Proteome of wild-type and eIF5A temperature-sensitive yeast (Saccharomyces cerevisiae) at 25°C and after a 41°C shift [1-68 of 136]

eIF5A, encoded in yeast by TIF51A (HYP2), is a conserved translation elongation factor that helps ribosomes through stretches of consecutive prolines and other hard-to-translate motifs. Wild-type cells and two temperature-sensitive eIF5A mutants, tif51A-1 (P83S) and tif51A-3 (C39Y, G118D), were grown in rich glucose medium at the permissive 25°C. Cultures were then shifted to 41°C for 4 h to inactivate the mutant factor, and whole-cell protein was measured. Comparing each mutant's response to the heat shift with the wild type's response separates eIF5A loss from ordinary heat stress.

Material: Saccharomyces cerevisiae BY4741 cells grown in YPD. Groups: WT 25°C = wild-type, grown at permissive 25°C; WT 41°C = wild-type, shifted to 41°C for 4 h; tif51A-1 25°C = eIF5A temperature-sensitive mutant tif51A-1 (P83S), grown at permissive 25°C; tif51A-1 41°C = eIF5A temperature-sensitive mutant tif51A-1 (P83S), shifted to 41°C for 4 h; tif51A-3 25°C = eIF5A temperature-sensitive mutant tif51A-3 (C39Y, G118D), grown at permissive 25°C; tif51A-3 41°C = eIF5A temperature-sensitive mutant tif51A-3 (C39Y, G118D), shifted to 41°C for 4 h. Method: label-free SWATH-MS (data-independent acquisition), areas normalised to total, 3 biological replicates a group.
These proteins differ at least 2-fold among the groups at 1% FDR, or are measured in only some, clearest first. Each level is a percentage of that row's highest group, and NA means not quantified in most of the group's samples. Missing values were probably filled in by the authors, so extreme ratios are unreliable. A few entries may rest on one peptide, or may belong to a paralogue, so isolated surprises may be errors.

TDH1 (Glyceraldehyde-3-phosphate dehydrogenase 1) [P00360]: WT 25°C = 10, WT 41°C = 100, tif51A-1 25°C = 9, tif51A-1 41°C = 22, tif51A-3 25°C = 3, tif51A-3 41°C = 12; GRX1 (Glutaredoxin-1) [P25373]: WT 25°C = 100, WT 41°C = 30, tif51A-1 25°C = 12, tif51A-1 41°C = 34, tif51A-3 25°C = 4, tif51A-3 41°C = 25; ENO1 (Enolase 1) [P00924]: WT 25°C = 38, WT 41°C = 100, tif51A-1 25°C = 36, tif51A-1 41°C = 44, tif51A-3 25°C = 12, tif51A-3 41°C = 19; GPD1 (Glycerol-3-phosphate dehydrogenase [NAD(+)] 1) [Q6J5J3]: WT 25°C = 43, WT 41°C = 100, tif51A-1 25°C = 39, tif51A-1 41°C = 36, tif51A-3 25°C = 18, tif51A-3 41°C = 23; HSP30 (30 kDa heat shock protein) [P25619]: WT 25°C = 11, WT 41°C = 43, tif51A-1 25°C = 7, tif51A-1 41°C = 91, tif51A-3 25°C = 2, tif51A-3 41°C = 100; HYP2 (Eukaryotic translation initiation factor 5A-1) [P23301]: WT 25°C = 100, WT 41°C = 50, tif51A-1 25°C = 35, tif51A-1 41°C = 7, tif51A-3 25°C = 39, tif51A-3 41°C = 5; UBC4 (Ubiquitin-conjugating enzyme E2 4) [P15731]: WT 25°C = 11, WT 41°C = 100, tif51A-1 25°C = 22, tif51A-1 41°C = 42, tif51A-3 25°C = 35, tif51A-3 41°C = 37; GPP2 (Glycerol-1-phosphate phosphohydrolase 2) [P40106]: WT 25°C = 42, WT 41°C = 100, tif51A-1 25°C = 37, tif51A-1 41°C = 59, tif51A-3 25°C = 52, tif51A-3 41°C = 5; CAR1 (Arginase) [P00812]: WT 25°C = 69, WT 41°C = 100, tif51A-1 25°C = 56, tif51A-1 41°C = 51, tif51A-3 25°C = 38, tif51A-3 41°C = 32; VRG4 (GDP-mannose transporter 1) [P40107]: WT 25°C = 15, WT 41°C = 17, tif51A-1 25°C = 74, tif51A-1 41°C = 77, tif51A-3 25°C = 70, tif51A-3 41°C = 100; SCW10 (Probable family 17 glucosidase SCW10) [Q04951]: WT 25°C = 10, WT 41°C = 14, tif51A-1 25°C = 84, tif51A-1 41°C = 29, tif51A-3 25°C = 100, tif51A-3 41°C = 67; ALD4 (Potassium-activated aldehyde dehydrogenase, mitochondrial) [P46367]: WT 25°C = 11, WT 41°C = 100, tif51A-1 25°C = 12, tif51A-1 41°C = 38, tif51A-3 25°C = 12, tif51A-3 41°C = 26; YGP1 (Protein YGP1) [P38616]: WT 25°C = 17, WT 41°C = 100, tif51A-1 25°C = 21, tif51A-1 41°C = 54, tif51A-3 25°C = 12, tif51A-3 41°C = 22; PGM2 (Phosphoglucomutase 2) [P37012]: WT 25°C = 16, WT 41°C = 100, tif51A-1 25°C = 19, tif51A-1 41°C = 62, tif51A-3 25°C = 10, tif51A-3 41°C = 40; HSP60 (Heat shock protein 60, mitochondrial) [P19882]: WT 25°C = 23, WT 41°C = 100, tif51A-1 25°C = 23, tif51A-1 41°C = 79, tif51A-3 25°C = 16, tif51A-3 41°C = 40; DCS1 (m7GpppX diphosphatase) [Q06151]: WT 25°C = 38, WT 41°C = 100, tif51A-1 25°C = 27, tif51A-1 41°C = 40, tif51A-3 25°C = 21, tif51A-3 41°C = 27; MBF1 (Multiprotein-bridging factor 1) [O14467]: WT 25°C = 18, WT 41°C = 28, tif51A-1 25°C = 23, tif51A-1 41°C = 68, tif51A-3 25°C = 40, tif51A-3 41°C = 100; APE2 (Aminopeptidase 2, mitochondrial) [P32454]: WT 25°C = 60, WT 41°C = 100, tif51A-1 25°C = 50, tif51A-1 41°C = 52, tif51A-3 25°C = 42, tif51A-3 41°C = 39; PDR5 (Pleiotropic ABC efflux transporter of multiple drugs) [P33302]: WT 25°C = 94, WT 41°C = 31, tif51A-1 25°C = 91, tif51A-1 41°C = 100, tif51A-3 25°C = 39, tif51A-3 41°C = 56; YLR179C (Uncharacterized protein YLR179C) [Q06252]: WT 25°C = 25, WT 41°C = 74, tif51A-1 25°C = 44, tif51A-1 41°C = 65, tif51A-3 25°C = 100, tif51A-3 41°C = 72; ALD2 (Aldehyde dehydrogenase [NAD(P)+] 1) [P47771]: WT 25°C = 18, WT 41°C = 100, tif51A-1 25°C = 14, tif51A-1 41°C = 23, tif51A-3 25°C = 18, tif51A-3 41°C = 24; HSP31 (Glutathione-independent glyoxalase HSP31) [Q04432]: WT 25°C = 20, WT 41°C = 55, tif51A-1 25°C = 21, tif51A-1 41°C = 74, tif51A-3 25°C = 21, tif51A-3 41°C = 100; PST2 (Protoplast secreted protein 2) [Q12335]: WT 25°C = 46, WT 41°C = 100, tif51A-1 25°C = 55, tif51A-1 41°C = 54, tif51A-3 25°C = 35, tif51A-3 41°C = 32.
APE1 (Vacuolar aminopeptidase 1) [P14904]: WT 25°C = 30, WT 41°C = 100, tif51A-1 25°C = 39, tif51A-1 41°C = 54, tif51A-3 25°C = 19, tif51A-3 41°C = 46; GLK1 (Glucokinase-1) [P17709]: WT 25°C = 26, WT 41°C = 100, tif51A-1 25°C = 24, tif51A-1 41°C = 69, tif51A-3 25°C = 15, tif51A-3 41°C = 59; AIM17 (Probable oxidoreductase AIM17) [P23180]: WT 25°C = 15, WT 41°C = 71, tif51A-1 25°C = 14, tif51A-1 41°C = 87, tif51A-3 25°C = 14, tif51A-3 41°C = 100; GPX2 (Glutathione peroxidase-like peroxiredoxin 2) [P38143]: WT 25°C = 71, WT 41°C = 14, tif51A-1 25°C = 74, tif51A-1 41°C = 36, tif51A-3 25°C = 100, tif51A-3 41°C = 48; HSP10 (10 kDa heat shock protein, mitochondrial) [P38910]: WT 25°C = 21, WT 41°C = 89, tif51A-1 25°C = 20, tif51A-1 41°C = 100, tif51A-3 25°C = 22, tif51A-3 41°C = 51; YJR096W (Uncharacterized oxidoreductase YJR096W) [P47137]: WT 25°C = 38, WT 41°C = 100, tif51A-1 25°C = 65, tif51A-1 41°C = 85, tif51A-3 25°C = 18, tif51A-3 41°C = 73; PNC1 (Nicotinamidase) [P53184]: WT 25°C = 28, WT 41°C = 100, tif51A-1 25°C = 35, tif51A-1 41°C = 65, tif51A-3 25°C = 19, tif51A-3 41°C = 39; RPL29 (Large ribosomal subunit protein eL29) [P05747]: WT 25°C = 48, WT 41°C = 28, tif51A-1 25°C = 65, tif51A-1 41°C = 91, tif51A-3 25°C = 86, tif51A-3 41°C = 100; ADE17 (Bifunctional purine biosynthesis protein ADE17) [P38009]: WT 25°C = 49, WT 41°C = 87, tif51A-1 25°C = 39, tif51A-1 41°C = 93, tif51A-3 25°C = 19, tif51A-3 41°C = 100; NPC2 (Phosphatidylglycerol/phosphatidylinositol transfer protein) [Q12408]: WT 25°C = 23, WT 41°C = 90, tif51A-1 25°C = 73, tif51A-1 41°C = 100, tif51A-3 25°C = 17, tif51A-3 41°C = 77; BNA1 (3-hydroxyanthranilate 3,4-dioxygenase) [P47096]: WT 25°C = 54, WT 41°C = 100, tif51A-1 25°C = 38, tif51A-1 41°C = 58, tif51A-3 25°C = 31, tif51A-3 41°C = 26; RIB4 (6,7-dimethyl-8-ribityllumazine synthase) [P50861]: WT 25°C = 100, WT 41°C = 52, tif51A-1 25°C = 55, tif51A-1 41°C = 42, tif51A-3 25°C = 41, tif51A-3 41°C = 33; PET10 (Protein PET10) [P36139]: WT 25°C = 28, WT 41°C = 100, tif51A-1 25°C = 24, tif51A-1 41°C = 42, tif51A-3 25°C = 26, tif51A-3 41°C = 44; GSC2 (1,3-beta-glucan synthase component GSC2) [P40989]: WT 25°C = 25, WT 41°C = 100, tif51A-1 25°C = 36, tif51A-1 41°C = 42, tif51A-3 25°C = 27, tif51A-3 41°C = 38; YPR127W (Putative pyridoxal reductase) [Q06494]: WT 25°C = 29, WT 41°C = 100, tif51A-1 25°C = 43, tif51A-1 41°C = 48, tif51A-3 25°C = 32, tif51A-3 41°C = 39; CAR2 (Ornithine aminotransferase) [P07991]: WT 25°C = 81, WT 41°C = 100, tif51A-1 25°C = 59, tif51A-1 41°C = 63, tif51A-3 25°C = 41, tif51A-3 41°C = 40; DAK1 (Dihydroxyacetone kinase 1) [P54838]: WT 25°C = 40, WT 41°C = 100, tif51A-1 25°C = 41, tif51A-1 41°C = 58, tif51A-3 25°C = 32, tif51A-3 41°C = 46; YMR090W (UPF0659 protein YMR090W) [Q04304]: WT 25°C = 41, WT 41°C = 100, tif51A-1 25°C = 52, tif51A-1 41°C = 82, tif51A-3 25°C = 23, tif51A-3 41°C = 87; TPS3 (Trehalose synthase complex regulatory subunit TPS3) [P38426]: WT 25°C = 72, WT 41°C = 100, tif51A-1 25°C = 35, tif51A-1 41°C = 68, tif51A-3 25°C = 32, tif51A-3 41°C = 43; RPL37B (Large ribosomal subunit protein eL37B) [P51402]: WT 25°C = 60, WT 41°C = 30, tif51A-1 25°C = 70, tif51A-1 41°C = 70, tif51A-3 25°C = 82, tif51A-3 41°C = 100; TFS1 (Carboxypeptidase Y inhibitor) [P14306]: WT 25°C = 18, WT 41°C = 100, tif51A-1 25°C = 41, tif51A-1 41°C = 62, tif51A-3 25°C = 21, tif51A-3 41°C = 55; HXK1 (Hexokinase-1) [P04806]: WT 25°C = 62, WT 41°C = 100, tif51A-1 25°C = 42, tif51A-1 41°C = 77, tif51A-3 25°C = 21, tif51A-3 41°C = 46; RPL35B (Large ribosomal subunit protein uL29B) [P0CX85]: WT 25°C = 58, WT 41°C = 40, tif51A-1 25°C = 57, tif51A-1 41°C = 69, tif51A-3 25°C = 81, tif51A-3 41°C = 100.
HXT7 (High-affinity hexose transporter HXT7) [P39004]: WT 25°C = 30, WT 41°C = 100, tif51A-1 25°C = 32, tif51A-1 41°C = 36, tif51A-3 25°C = 25, tif51A-3 41°C = 26; TPS1 (Alpha,alpha-trehalose-phosphate synthase [UDP-forming] 56 kDa subunit) [Q00764]: WT 25°C = 30, WT 41°C = 100, tif51A-1 25°C = 26, tif51A-1 41°C = 73, tif51A-3 25°C = 19, tif51A-3 41°C = 50; FPR1 (FK506-binding protein 1) [P20081]: WT 25°C = 23, WT 41°C = 66, tif51A-1 25°C = 26, tif51A-1 41°C = 100, tif51A-3 25°C = 46, tif51A-3 41°C = 58; CPR1 (Peptidyl-prolyl cis-trans isomerase) [P14832]: WT 25°C = 29, WT 41°C = 86, tif51A-1 25°C = 50, tif51A-1 41°C = 100, tif51A-3 25°C = 89, tif51A-3 41°C = 79; YNL035C (Uncharacterized WD repeat-containing protein YNL035C) [P53962]: WT 25°C = 100, WT 41°C = 65, tif51A-1 25°C = 30, tif51A-1 41°C = 32, tif51A-3 25°C = 28, tif51A-3 41°C = 22; PRX1 (Peroxiredoxin PRX1, mitochondrial) [P34227]: WT 25°C = 23, WT 41°C = 100, tif51A-1 25°C = 23, tif51A-1 41°C = 69, tif51A-3 25°C = 23, tif51A-3 41°C = 62; LSO2 (Protein LSO2) [Q3E772]: WT 25°C = 36, WT 41°C = 40, tif51A-1 25°C = 48, tif51A-1 41°C = 78, tif51A-3 25°C = 74, tif51A-3 41°C = 100; POR1 (Non-selective voltage-gated ion channel 1) [P04840]: WT 25°C = 43, WT 41°C = 100, tif51A-1 25°C = 42, tif51A-1 41°C = 56, tif51A-3 25°C = 42, tif51A-3 41°C = 44; TPS2 (Trehalose-phosphatase) [P31688]: WT 25°C = 40, WT 41°C = 100, tif51A-1 25°C = 34, tif51A-1 41°C = 70, tif51A-3 25°C = 23, tif51A-3 41°C = 59; TAH1 (TPR repeat-containing protein associated with Hsp90) [P25638]: WT 25°C = 30, WT 41°C = 100, tif51A-1 25°C = 46, tif51A-1 41°C = 52, tif51A-3 25°C = 83, tif51A-3 41°C = 36; GCV2 (Glycine dehydrogenase (decarboxylating), mitochondrial) [P49095]: WT 25°C = 25, WT 41°C = 45, tif51A-1 25°C = 48, tif51A-1 41°C = 75, tif51A-3 25°C = 48, tif51A-3 41°C = 100; ADE12 (Adenylosuccinate synthetase) [P80210]: WT 25°C = 69, WT 41°C = 100, tif51A-1 25°C = 55, tif51A-1 41°C = 55, tif51A-3 25°C = 39, tif51A-3 41°C = 46; SER3 (D-3-phosphoglycerate dehydrogenase 1) [P40054]: WT 25°C = 26, WT 41°C = 32, tif51A-1 25°C = 35, tif51A-1 41°C = 64, tif51A-3 25°C = 27, tif51A-3 41°C = 100; SHM2 (Serine hydroxymethyltransferase, cytosolic) [P37291]: WT 25°C = 38, WT 41°C = 100, tif51A-1 25°C = 33, tif51A-1 41°C = 82, tif51A-3 25°C = 26, tif51A-3 41°C = 74; IDH1 (Isocitrate dehydrogenase [NAD] subunit 1, mitochondrial) [P28834]: WT 25°C = 61, WT 41°C = 100, tif51A-1 25°C = 64, tif51A-1 41°C = 69, tif51A-3 25°C = 39, tif51A-3 41°C = 40; RPL9A (Large ribosomal subunit protein uL6A) [P05738]: WT 25°C = 77, WT 41°C = 40, tif51A-1 25°C = 91, tif51A-1 41°C = 71, tif51A-3 25°C = 100, tif51A-3 41°C = 100; TDH2 (Glyceraldehyde-3-phosphate dehydrogenase 2) [P00358]: WT 25°C = 100, WT 41°C = 74, tif51A-1 25°C = 61, tif51A-1 41°C = 64, tif51A-3 25°C = 34, tif51A-3 41°C = 34; RPS25A (Small ribosomal subunit protein eS25A) [Q3E792]: WT 25°C = 66, WT 41°C = 46, tif51A-1 25°C = 61, tif51A-1 41°C = 71, tif51A-3 25°C = 86, tif51A-3 41°C = 100; RPL43B (Large ribosomal subunit protein eL43B) [P0CX26]: WT 25°C = 65, WT 41°C = 46, tif51A-1 25°C = 76, tif51A-1 41°C = 75, tif51A-3 25°C = 84, tif51A-3 41°C = 100; RFS1 (Protein RFS1) [P38234]: WT 25°C = 61, WT 41°C = 100, tif51A-1 25°C = 52, tif51A-1 41°C = 50, tif51A-3 25°C = 37, tif51A-3 41°C = 35; MDL2 (ATP-dependent permease MDL2, mitochondrial) [P33311]: WT 25°C = 29, WT 41°C = 100, tif51A-1 25°C = 55, tif51A-1 41°C = 81, tif51A-3 25°C = 34, tif51A-3 41°C = 80; RPL33A (Large ribosomal subunit protein eL33A) [P05744]: WT 25°C = 69, WT 41°C = 42, tif51A-1 25°C = 66, tif51A-1 41°C = 67, tif51A-3 25°C = 86, tif51A-3 41°C = 100.

eIF5A itself (HYP2) is well below wild-type levels in both mutants at 25°C and drops to a few percent of its maximum after the 41°C shift, which confirms depletion of the factor. The small heat shock protein HSP30 peaks after the 41°C shift in every strain, while the multidrug ABC transporter PDR5, a marker of the mitochondrial import stress response, is higher in both mutants at 41°C than in the wild type at 41°C. The mutants already differ from the wild type at 25°C, so some differences predate the heat shift.